Extracellular vesicle proteins from human brain microvascular endothelial cells across morphine concentrations

Primary human brain microvascular endothelial cells were exposed for 24 h to morphine at 1 to 100 µM, concentrations that did not reduce viability, or left untreated. Extracellular vesicles were then captured from the medium with lipid-binding magnetic beads and measured by label-free mass spectrometry. Morphine is a mu-opioid receptor agonist that crosses the blood-brain barrier and has been linked to oxidative stress in brain tissue.

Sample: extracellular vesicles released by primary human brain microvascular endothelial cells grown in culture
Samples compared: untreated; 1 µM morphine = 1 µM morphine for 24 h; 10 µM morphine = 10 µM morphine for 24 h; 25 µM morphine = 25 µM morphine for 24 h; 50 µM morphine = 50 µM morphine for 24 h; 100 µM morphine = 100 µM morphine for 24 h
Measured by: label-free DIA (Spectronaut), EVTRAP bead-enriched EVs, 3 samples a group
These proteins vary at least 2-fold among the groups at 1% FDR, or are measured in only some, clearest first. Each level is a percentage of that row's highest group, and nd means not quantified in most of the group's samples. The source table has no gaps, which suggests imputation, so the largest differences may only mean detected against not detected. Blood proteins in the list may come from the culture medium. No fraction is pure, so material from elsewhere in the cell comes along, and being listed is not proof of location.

gene	description	untreated	1 µM morphine	10 µM morphine	25 µM morphine	50 µM morphine	100 µM morphine
RNASE1	Ribonuclease pancreatic	38	74	100	17	8	20
GAS6	Growth arrest-specific protein 6	94	100	98	87	14	31
PLOD2	Procollagen-lysine,2-oxoglutarate 5-dioxygenase 2	37	37	31	48	100	97
HSP90B1	Endoplasmin	40	52	33	52	88	100
DDX21	Nucleolar RNA helicase 2	33	31	41	42	100	97
HNRNPA0	Heterogeneous nuclear ribonucleoprotein A0	41	29	31	28	100	75
HSPA5	Endoplasmic reticulum chaperone BiP	48	54	38	53	93	100
SERPINH1	Serpin H1	56	61	40	53	93	100
RRAS	Ras-related protein R-Ras	41	42	45	52	89	100
CLU	Clusterin	94	100	95	78	34	50
GASK1B	Golgi-associated kinase 1B	95	94	100	82	44	53
HYOU1	Hypoxia up-regulated protein 1	44	59	46	65	98	100
PDIA4	Protein disulfide-isomerase A4	47	53	39	60	100	100
TAF15	TATA-binding protein-associated factor 2N	35	45	46	53	93	100
HSPG2	Basement membrane-specific heparan sulfate proteoglycan core protein	100	96	79	74	46	56
DBN1	Drebrin	45	42	45	45	100	85
HNRNPA2B1	Heterogeneous nuclear ribonucleoproteins A2/B1	49	46	50	51	81	100
RTN4	Reticulon-4	42	51	47	52	100	83
TUFM	Elongation factor Tu, mitochondrial	100	95	98	94	45	59
PRKDC	DNA-dependent protein kinase catalytic subunit	47	37	54	55	100	90
HNRNPU	Heterogeneous nuclear ribonucleoprotein U	51	45	51	53	92	100
HNRNPH1	Heterogeneous nuclear ribonucleoprotein H	50	40	53	56	100	76
ZNF207	BUB3-interacting and GLEBS motif-containing protein ZNF207	31	61	83	100	85	97
P4HA1	Prolyl 4-hydroxylase subunit alpha-1	98	56	30	72	91	100
RBM3	RNA-binding protein 3	53	50	40	52	100	76
PDIA3	Protein disulfide-isomerase A3	65	67	47	77	96	100
GSTA5	Glutathione S-transferase A5	76	96	100	38	35	56
MCM4	DNA replication licensing factor MCM4	35	48	42	50	83	100
MCM6	DNA replication licensing factor MCM6	49	43	40	53	100	84
DNAJC10	DnaJ homolog subfamily C member 10	55	50	35	53	84	100
EMG1	Ribosomal RNA small subunit methyltransferase NEP1	48	48	55	59	100	98
FBL	rRNA 2'-O-methyltransferase fibrillarin	47	38	58	66	100	81
ACO2	Aconitate hydratase, mitochondrial	97	100	96	90	42	67
TARDBP	TAR DNA-binding protein 43	58	38	47	49	100	80
EOGT	EGF domain-specific O-linked N-acetylglucosamine transferase	59	59	38	64	100	99
BSG	Basigin	54	61	42	86	99	100
SRRM2	Serine/arginine repetitive matrix protein 2	56	41	39	43	100	88
CPNE3	Copine-3	45	67	79	100	44	59
BYSL	Bystin	39	64	63	68	100	95
TRIM28	Transcription intermediary factor 1-beta	48	44	52	58	95	100
LTBP2	Latent-transforming growth factor beta-binding protein 2	100	97	88	80	48	48
STC2	Stanniocalcin-2	63	57	43	73	100	99
ERP29	Endoplasmic reticulum resident protein 29	63	65	44	75	97	100
ITGA5	Integrin alpha-5	58	66	48	72	80	100
COLGALT1	Procollagen galactosyltransferase 1	64	67	48	92	100	95
UGGT1	UDP-glucose:glycoprotein glucosyltransferase 1	48	65	55	64	97	100
PCYT1A	Choline-phosphate cytidylyltransferase A	91	47	80	92	100	75
PABPC4	Polyadenylate-binding protein 4	63	47	71	73	100	99

Endoplasmic reticulum chaperones and folding enzymes, including BiP (HSPA5), endoplasmin (HSP90B1), hypoxia up-regulated protein 1, PDIA4 and serpin H1, peak at 50 and 100 µM, a pattern typical of ER stress and secretion of ER-resident proteins. Secreted proteins such as GAS6, clusterin, perlecan and LTBP2 instead stay high from untreated to 25 µM and fall at 50 and 100 µM. The 1 to 25 µM groups stay close to the untreated level for most proteins.